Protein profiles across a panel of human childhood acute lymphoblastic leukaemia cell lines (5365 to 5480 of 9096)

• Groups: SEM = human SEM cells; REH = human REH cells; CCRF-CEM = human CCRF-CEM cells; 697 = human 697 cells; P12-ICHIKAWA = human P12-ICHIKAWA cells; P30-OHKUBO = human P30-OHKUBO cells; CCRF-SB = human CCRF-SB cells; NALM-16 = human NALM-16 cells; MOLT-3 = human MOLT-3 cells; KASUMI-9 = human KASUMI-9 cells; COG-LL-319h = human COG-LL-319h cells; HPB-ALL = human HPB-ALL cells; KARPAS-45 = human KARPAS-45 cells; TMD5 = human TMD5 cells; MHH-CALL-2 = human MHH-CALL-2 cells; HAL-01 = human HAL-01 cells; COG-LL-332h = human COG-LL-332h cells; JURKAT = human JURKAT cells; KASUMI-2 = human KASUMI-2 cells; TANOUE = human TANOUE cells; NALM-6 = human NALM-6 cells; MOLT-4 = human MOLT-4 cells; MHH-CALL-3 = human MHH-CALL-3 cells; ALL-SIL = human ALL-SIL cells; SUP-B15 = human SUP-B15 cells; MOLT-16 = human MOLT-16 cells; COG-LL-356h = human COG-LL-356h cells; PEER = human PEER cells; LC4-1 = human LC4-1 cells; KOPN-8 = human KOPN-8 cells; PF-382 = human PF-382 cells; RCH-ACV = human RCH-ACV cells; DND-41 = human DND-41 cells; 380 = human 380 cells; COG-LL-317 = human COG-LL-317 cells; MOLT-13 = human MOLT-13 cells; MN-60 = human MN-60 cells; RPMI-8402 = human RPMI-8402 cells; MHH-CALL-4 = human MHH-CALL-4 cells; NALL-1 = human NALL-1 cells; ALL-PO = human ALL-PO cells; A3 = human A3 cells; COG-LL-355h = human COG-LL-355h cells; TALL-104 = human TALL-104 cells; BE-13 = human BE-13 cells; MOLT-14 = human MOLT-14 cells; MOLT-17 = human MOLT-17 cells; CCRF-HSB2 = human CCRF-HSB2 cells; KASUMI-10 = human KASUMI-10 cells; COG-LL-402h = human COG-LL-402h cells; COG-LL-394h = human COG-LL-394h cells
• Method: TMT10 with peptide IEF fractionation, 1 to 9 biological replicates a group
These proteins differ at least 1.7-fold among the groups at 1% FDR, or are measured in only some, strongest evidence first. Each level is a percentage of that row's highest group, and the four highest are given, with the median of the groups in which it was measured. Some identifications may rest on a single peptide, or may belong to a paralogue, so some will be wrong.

symbol,protein_name,levels
ADCK5,Uncharacterized aarF domain-containing protein kinase 5,"KASUMI-10 (100), 697 (87), NALM-16 (75), COG-LL-402h (67), median of 51 (45)"
PAPSS2,Bifunctional 3'-phosphoadenosine 5'-phosphosulfate synthase 2,"COG-LL-356h (100), A3 (61), COG-LL-332h (27), NALM-16 (27), median of 44 (9)"
SRP9,Signal recognition particle 9 kDa protein,"COG-LL-319h (100), COG-LL-402h (99), ALL-SIL (90), NALL-1 (90), median of 51 (73)"
ATP23,Mitochondrial inner membrane protease ATP23 homolog,"COG-LL-317 (100), MOLT-13 (99), P12-ICHIKAWA (92), RPMI-8402 (87), median of 51 (59)"
PMVK,Phosphomevalonate kinase,"MN-60 (100), CCRF-SB (94), COG-LL-356h (91), TALL-104 (78), median of 51 (62)"
NBAS,NBAS subunit of NRZ tethering complex,"BE-13 (100), PEER (93), CCRF-CEM (73), MOLT-14 (68), median of 51 (57)"
P4HB,Protein disulfide-isomerase,"TALL-104 (100), TANOUE (98), CCRF-SB (94), BE-13 (89), median of 51 (66)"
HYOU1,Hypoxia up-regulated protein 1,"697 (100), A3 (78), BE-13 (67), MOLT-3 (61), median of 51 (38)"
SESN1,Sestrin-1,"TALL-104 (100), COG-LL-394h (99), NALM-16 (87), RPMI-8402 (86), median of 51 (53)"
PHF14,PHD finger protein 14,"697 (100), COG-LL-402h (94), COG-LL-319h (91), COG-LL-317 (84), median of 51 (62)"
VIPAS39,Spermatogenesis-defective protein 39 homolog,"COG-LL-356h (100), TALL-104 (96), TANOUE (93), CCRF-SB (92), median of 51 (70)"
YIPF2,Yip1 domain family member 2,"ALL-PO (100), NALM-16 (98), CCRF-CEM (77), PEER (77), median of 51 (57)"
CTDP1,RNA polymerase II subunit A C-terminal domain phosphatase,"MHH-CALL-2 (100), MHH-CALL-4 (97), NALM-16 (96), KASUMI-10 (90), median of 51 (64)"
KIAA1143,Uncharacterized protein KIAA1143,"DND-41 (100), RPMI-8402 (99), PEER (87), MOLT-3 (85), median of 51 (71)"
CENPF,Centromere protein F,"SUP-B15 (100), MHH-CALL-3 (95), COG-LL-319h (87), 697 (82), median of 51 (57)"
CCDC58,coiled-coil domain containing 58,"TANOUE (100), MN-60 (77), 697 (76), A3 (75), median of 51 (56)"
ZRANB3,DNA annealing helicase and endonuclease ZRANB3,"KARPAS-45 (100), MOLT-14 (99), MOLT-13 (84), SEM (83), median of 50 (59)"
C14orf119,Uncharacterized protein C14orf119,"NALM-16 (100), A3 (98), COG-LL-332h (77), JURKAT (75), median of 51 (43)"
BDP1,"B double prime 1, subunit of RNA polymerase III transcription initiation factor IIIB","COG-LL-394h (100), SEM (77), MHH-CALL-3 (77), COG-LL-319h (76), median of 51 (60)"
APEX2,DNA-(apurinic or apyrimidinic site) endonuclease 2,"KASUMI-10 (100), NALM-16 (89), NALM-6 (72), RCH-ACV (63), median of 51 (51)"
PMPCA,Mitochondrial-processing peptidase subunit alpha,"MN-60 (100), TANOUE (83), CCRF-SB (81), ALL-PO (81), median of 51 (61)"
PLAGL2,Zinc finger protein PLAGL2,"P12-ICHIKAWA (100), PF-382 (82), KASUMI-9 (74), MOLT-13 (74), median of 51 (54)"
RAD23B,UV excision repair protein RAD23 homolog B,"MN-60 (100), MHH-CALL-3 (97), CCRF-SB (94), TANOUE (91), median of 51 (78)"
FAHD2A,"Oxaloacetate tautomerase FAHD2A, mitochondrial","KASUMI-10 (100), DND-41 (70), MOLT-14 (67), KARPAS-45 (66), median of 51 (44)"
SLC7A11,Cystine/glutamate transporter,"SUP-B15 (100), KARPAS-45 (65), BE-13 (59), MOLT-4 (55), median of 48 (31)"
AVL9,Late secretory pathway protein AVL9 homolog,"MN-60 (100), TANOUE (96), MOLT-14 (89), COG-LL-356h (86), median of 51 (65)"
SLC35A2,UDP-galactose translocator,"NALM-16 (100), TANOUE (100), KASUMI-10 (81), ALL-PO (60), median of 51 (48)"
CSGALNACT1,Chondroitin sulfate N-acetylgalactosaminyltransferase 1,"NALL-1 (100), SUP-B15 (86), NALM-16 (56), MHH-CALL-3 (46), median of 37 (20)"
KDF1,Keratinocyte differentiation factor 1,"COG-LL-355h (100), ALL-PO (21), REH (12), KASUMI-9 (11), median of 15 (9)"
PPOX,protoporphyrinogen oxidase,"MN-60 (100), TALL-104 (89), COG-LL-355h (88), ALL-PO (86), median of 51 (60)"
CEP83,Centrosomal protein of 83 kDa,"ALL-PO (100), SEM (97), KARPAS-45 (96), 697 (88), median of 51 (70)"
OXSM,"3-oxoacyl-[acyl-carrier-protein] synthase, mitochondrial","MN-60 (100), MHH-CALL-4 (97), KASUMI-10 (91), LC4-1 (80), median of 51 (66)"
OXA1L,Mitochondrial inner membrane protein OXA1L,"MN-60 (100), COG-LL-356h (94), 697 (92), CCRF-SB (86), median of 51 (69)"
SPTA1,"Spectrin alpha chain, erythrocytic 1","COG-LL-402h (100), REH (85), KASUMI-2 (84), COG-LL-355h (74), median of 41 (27)"
R3HDM4,R3H domain-containing protein 4,"MN-60 (100), CCRF-HSB2 (82), MOLT-14 (80), HPB-ALL (78), median of 51 (45)"
SERGEF,Secretion-regulating guanine nucleotide exchange factor,"BE-13 (100), PEER (94), DND-41 (76), KARPAS-45 (74), median of 51 (52)"
STX18,Syntaxin-18,"CCRF-SB (100), TANOUE (97), JURKAT (94), COG-LL-356h (93), median of 51 (66)"
TRERF1,Transcriptional-regulating factor 1,"NALL-1 (100), RCH-ACV (95), ALL-SIL (91), KASUMI-2 (89), median of 51 (71)"
C1orf198,Uncharacterized protein C1orf198,"P30-OHKUBO (100), LC4-1 (100), KASUMI-9 (97), 697 (92), median of 51 (53)"
NUDT9,"ADP-ribose pyrophosphatase, mitochondrial","TANOUE (100), PEER (81), BE-13 (81), RPMI-8402 (78), median of 51 (59)"
SPPL2A,signal peptide peptidase like 2A,"TALL-104 (100), COG-LL-317 (87), MOLT-16 (86), COG-LL-356h (85), median of 51 (46)"
NAA25,"N-alpha-acetyltransferase 25, NatB auxiliary subunit","ALL-PO (100), MN-60 (94), NALL-1 (88), TANOUE (87), median of 51 (66)"
GALK1,Galactokinase,"ALL-PO (100), KASUMI-10 (91), COG-LL-394h (77), TALL-104 (75), median of 51 (61)"
POLE2,DNA polymerase epsilon subunit 2,"KARPAS-45 (100), BE-13 (95), RPMI-8402 (92), PEER (90), median of 51 (61)"
AFAP1L1,Actin filament-associated protein 1-like 1,"SUP-B15 (100), KASUMI-2 (95), MHH-CALL-2 (74), RCH-ACV (43), median of 35 (12)"
SEL1L,Protein sel-1 homolog 1,"TALL-104 (100), COG-LL-355h (91), TANOUE (89), KASUMI-2 (85), median of 51 (59)"
MPHOSPH6,M-phase phosphoprotein 6,"KARPAS-45 (100), MOLT-3 (93), MOLT-4 (92), 697 (89), median of 51 (72)"
CCDC22,Coiled-coil domain-containing protein 22,"TALL-104 (100), NALM-16 (93), DND-41 (89), COG-LL-355h (87), median of 51 (65)"
VDR,Vitamin D3 receptor,"697 (100), KOPN-8 (80), COG-LL-402h (60), KASUMI-2 (60), median of 37 (36)"
LPCAT1,Lysophosphatidylcholine acyltransferase 1,"REH (100), CCRF-SB (94), SEM (92), A3 (90), median of 51 (68)"
ATG9A,Autophagy-related protein 9A,"NALL-1 (100), SEM (90), SUP-B15 (89), COG-LL-394h (86), median of 51 (57)"
ARFGAP2,ADP-ribosylation factor GTPase-activating protein 2,"KOPN-8 (100), CCRF-SB (88), SEM (87), COG-LL-356h (83), median of 51 (68)"
ALDOC,Fructose-bisphosphate aldolase C,"SEM (100), COG-LL-356h (100), CCRF-HSB2 (98), CCRF-SB (90), median of 51 (52)"
TMEM70,"Transmembrane protein 70, mitochondrial","SUP-B15 (100), 697 (71), MOLT-3 (69), TANOUE (65), median of 51 (47)"
ZNF146,Zinc finger protein OZF,"COG-LL-394h (100), LC4-1 (99), NALL-1 (92), SEM (91), median of 51 (72)"
SLITRK1,SLIT and NTRK-like protein 1,"ALL-PO (100), P12-ICHIKAWA (15), KASUMI-9 (11), MHH-CALL-4 (9), median of 16 (7)"
SLC7A8,Large neutral amino acids transporter small subunit 2,"COG-LL-332h (100), MHH-CALL-4 (15), RPMI-8402 (14), MHH-CALL-2 (9), median of 12 (9)"
LNPEP,Leucyl-cystinyl aminopeptidase,"TALL-104 (100), KASUMI-10 (80), COG-LL-355h (80), COG-LL-356h (72), median of 51 (53)"
UBP1,Upstream-binding protein 1,"MN-60 (100), P30-OHKUBO (96), CCRF-SB (96), P12-ICHIKAWA (96), median of 51 (79)"
STUB1,E3 ubiquitin-protein ligase CHIP,"COG-LL-394h (100), TANOUE (98), A3 (97), 697 (95), median of 51 (68)"
CENPS,Centromere protein S,"JURKAT (100), RPMI-8402 (89), ALL-SIL (83), A3 (82), median of 51 (62)"
FXYD5,FXYD domain-containing ion transport regulator 5,"SEM (100), MOLT-16 (100), P12-ICHIKAWA (100), 697 (99), median of 51 (57)"
NOA1,Nitric oxide-associated protein 1,"697 (100), NALM-6 (80), SEM (78), HAL-01 (73), median of 51 (55)"
NFU1,"NFU1 iron-sulfur cluster scaffold homolog, mitochondrial","MOLT-16 (100), MOLT-17 (88), SEM (87), COG-LL-356h (87), median of 51 (67)"
KHNYN,Protein KHNYN,"COG-LL-402h (100), MHH-CALL-3 (91), COG-LL-319h (85), KOPN-8 (80), median of 51 (60)"
USPL1,SUMO-specific isopeptidase USPL1,"P12-ICHIKAWA (100), RPMI-8402 (90), A3 (90), MOLT-4 (80), median of 50 (53)"
FARP1,"FERM, ARH/RhoGEF and pleckstrin domain protein 1","MHH-CALL-2 (100), LC4-1 (76), 697 (74), P30-OHKUBO (73), median of 33 (23)"
CLPTM1L,CLPTM1 like,"A3 (100), JURKAT (59), KASUMI-10 (54), P30-OHKUBO (53), median of 51 (36)"
TWIST1,Twist-related protein 1,"SEM (100), KOPN-8 (29), KARPAS-45 (20), ALL-PO (19), median of 32 (14)"
TULP4,Tubby-related protein 4,"NALM-6 (100), MHH-CALL-3 (89), 697 (84), NALM-16 (83), median of 51 (65)"
HNF1B,HNF1 homeobox B,"CCRF-SB (100), COG-LL-356h (60), LC4-1 (13), RPMI-8402 (12), median of 20 (9)"
ANKHD1,ankyrin repeat and KH domain containing 1,"A3 (100), JURKAT (96), CCRF-HSB2 (89), COG-LL-332h (83), median of 51 (52)"
NTN1,Netrin-1,"697 (100), KASUMI-10 (55), TMD5 (46), CCRF-HSB2 (40), median of 35 (17)"
QRSL1,"Glutamyl-tRNA(Gln) amidotransferase subunit A, mitochondrial","KOPN-8 (100), LC4-1 (83), P30-OHKUBO (80), TANOUE (78), median of 51 (63)"
PRKAB1,5'-AMP-activated protein kinase subunit beta-1,"DND-41 (100), COG-LL-394h (97), JURKAT (91), TALL-104 (89), median of 51 (67)"
RNF24,RING finger protein 24,"COG-LL-317 (100), 697 (60), DND-41 (52), MOLT-13 (35), median of 51 (25)"
GATAD2B,Transcriptional repressor p66-beta,"NALL-1 (100), SEM (95), P12-ICHIKAWA (94), DND-41 (94), median of 51 (81)"
TP73,tumor protein p73,"CCRF-SB (100), MOLT-17 (88), DND-41 (87), KOPN-8 (85), median of 47 (30)"
OTUB2,Ubiquitin thioesterase OTUB2,"MOLT-3 (100), JURKAT (87), A3 (84), ALL-PO (62), median of 38 (28)"
ZFP62,Zinc finger protein 62 homolog,"MOLT-14 (100), MOLT-3 (98), TMD5 (96), P12-ICHIKAWA (93), median of 51 (74)"
MSTO1,Protein misato homolog 1,"ALL-PO (100), TANOUE (97), A3 (93), COG-LL-356h (90), median of 51 (66)"
CAPN15,Calpain-15,"MOLT-16 (100), P12-ICHIKAWA (96), TALL-104 (92), CCRF-SB (92), median of 51 (77)"
GLRX5,"Glutaredoxin-related protein 5, mitochondrial","TANOUE (100), COG-LL-402h (95), NALM-16 (86), RCH-ACV (81), median of 51 (57)"
PDS5B,Sister chromatid cohesion protein PDS5 homolog B,"COG-LL-394h (100), COG-LL-355h (96), SEM (94), TMD5 (92), median of 51 (72)"
ZNF34,zinc finger protein 34,"ALL-SIL (100), COG-LL-402h (83), SUP-B15 (81), HAL-01 (79), median of 48 (57)"
SEPTIN7,septin 7,"PEER (100), P12-ICHIKAWA (97), MOLT-3 (88), COG-LL-394h (83), median of 41 (50)"
SNX15,Sorting nexin-15,"TALL-104 (100), KARPAS-45 (90), JURKAT (88), PEER (85), median of 51 (66)"
TBL2,transducin beta like 2,"TANOUE (100), PEER (89), BE-13 (80), SEM (80), median of 51 (58)"
NRBP2,Nuclear receptor-binding protein 2,"RCH-ACV (100), HAL-01 (84), KARPAS-45 (78), NALM-6 (76), median of 47 (44)"
EDEM2,ER degradation-enhancing alpha-mannosidase-like protein 2,"KASUMI-10 (100), CCRF-SB (94), TANOUE (73), ALL-PO (71), median of 51 (55)"
PRUNE1,Exopolyphosphatase PRUNE1,"MN-60 (100), COG-LL-402h (99), COG-LL-319h (89), MOLT-14 (85), median of 51 (62)"
HRAS,GTPase HRas,"TALL-104 (100), CCRF-HSB2 (83), JURKAT (80), NALM-16 (74), median of 51 (49)"
MRPL49,Large ribosomal subunit protein mL49,"MN-60 (100), MHH-CALL-4 (84), ALL-PO (82), COG-LL-356h (81), median of 51 (64)"
DGUOK,"Deoxyguanosine kinase, mitochondrial","COG-LL-394h (100), MOLT-13 (93), MN-60 (93), COG-LL-355h (88), median of 51 (47)"
OSBPL7,Oxysterol-binding protein-related protein 7,"COG-LL-394h (100), MN-60 (91), KASUMI-10 (90), COG-LL-355h (86), median of 51 (58)"
CDCA5,Sororin,"HPB-ALL (100), DND-41 (81), 380 (75), HAL-01 (73), median of 51 (60)"
POMGNT1,"Protein O-linked-mannose beta-1,2-N-acetylglucosaminyltransferase 1","ALL-PO (100), RPMI-8402 (94), CCRF-SB (83), KARPAS-45 (82), median of 51 (62)"
TMED5,Transmembrane emp24 domain-containing protein 5,"TALL-104 (100), TANOUE (97), BE-13 (89), COG-LL-394h (88), median of 51 (62)"
POLR1C,DNA-directed RNA polymerases I and III subunit RPAC1,"ALL-PO (100), TANOUE (92), MN-60 (92), SEM (85), median of 51 (67)"
SUPV3L1,"ATP-dependent RNA helicase SUPV3L1, mitochondrial","MN-60 (100), TANOUE (71), ALL-PO (64), PEER (61), median of 51 (52)"
ITFG2,KICSTOR complex protein ITFG2,"ALL-PO (100), MOLT-3 (83), MOLT-4 (81), JURKAT (68), median of 51 (56)"
SH2D5,SH2 domain-containing protein 5,"697 (100), A3 (65), TANOUE (58), NALM-16 (54), median of 31 (18)"
SUCO,SUN domain-containing ossification factor,"697 (100), MHH-CALL-3 (92), KASUMI-2 (91), MN-60 (88), median of 51 (60)"
GIGYF1,GRB10-interacting GYF protein 1,"COG-LL-355h (100), SEM (100), COG-LL-356h (96), KASUMI-2 (90), median of 51 (69)"
RAB18,Ras-related protein Rab-18,"COG-LL-355h (100), COG-LL-319h (88), COG-LL-402h (86), KARPAS-45 (85), median of 51 (73)"
ARHGAP21,Rho GTPase activating protein 21,"MOLT-4 (100), SUP-B15 (80), KASUMI-2 (77), NALM-16 (66), median of 44 (45)"
AP001781.2,novel protein,"BE-13 (100), ALL-PO (80), CCRF-CEM (69), A3 (69), median of 51 (54)"
APIP,Methylthioribulose-1-phosphate dehydratase,"COG-LL-317 (100), NALL-1 (93), RPMI-8402 (86), HPB-ALL (85), median of 51 (64)"
MIF4GD,MIF4G domain-containing protein,"PEER (100), MOLT-13 (98), BE-13 (93), TALL-104 (93), median of 51 (69)"
SEC62,Translocation protein SEC62,"COG-LL-356h (100), MN-60 (95), COG-LL-355h (88), NALL-1 (84), median of 51 (65)"
MYH10,Myosin-10,"TMD5 (100), CCRF-HSB2 (95), RPMI-8402 (93), SUP-B15 (91), median of 51 (73)"
ZMYM3,Zinc finger MYM-type protein 3,"ALL-PO (100), P12-ICHIKAWA (95), KASUMI-10 (87), RPMI-8402 (87), median of 51 (66)"
USP15,Ubiquitin carboxyl-terminal hydrolase 15,"BE-13 (100), TALL-104 (92), PEER (88), COG-LL-356h (75), median of 51 (41)"
WWP1,NEDD4-like E3 ubiquitin-protein ligase WWP1,"MOLT-16 (100), TALL-104 (80), COG-LL-317 (77), MOLT-3 (71), median of 51 (46)"
TGFBR1,TGF-beta receptor type-1,"COG-LL-317 (100), COG-LL-332h (95), ALL-SIL (95), CCRF-CEM (88), median of 51 (57)"
EFCAB14,EF-hand calcium binding domain 14,"CCRF-CEM (100), MOLT-13 (98), COG-LL-317 (92), P12-ICHIKAWA (91), median of 51 (64)"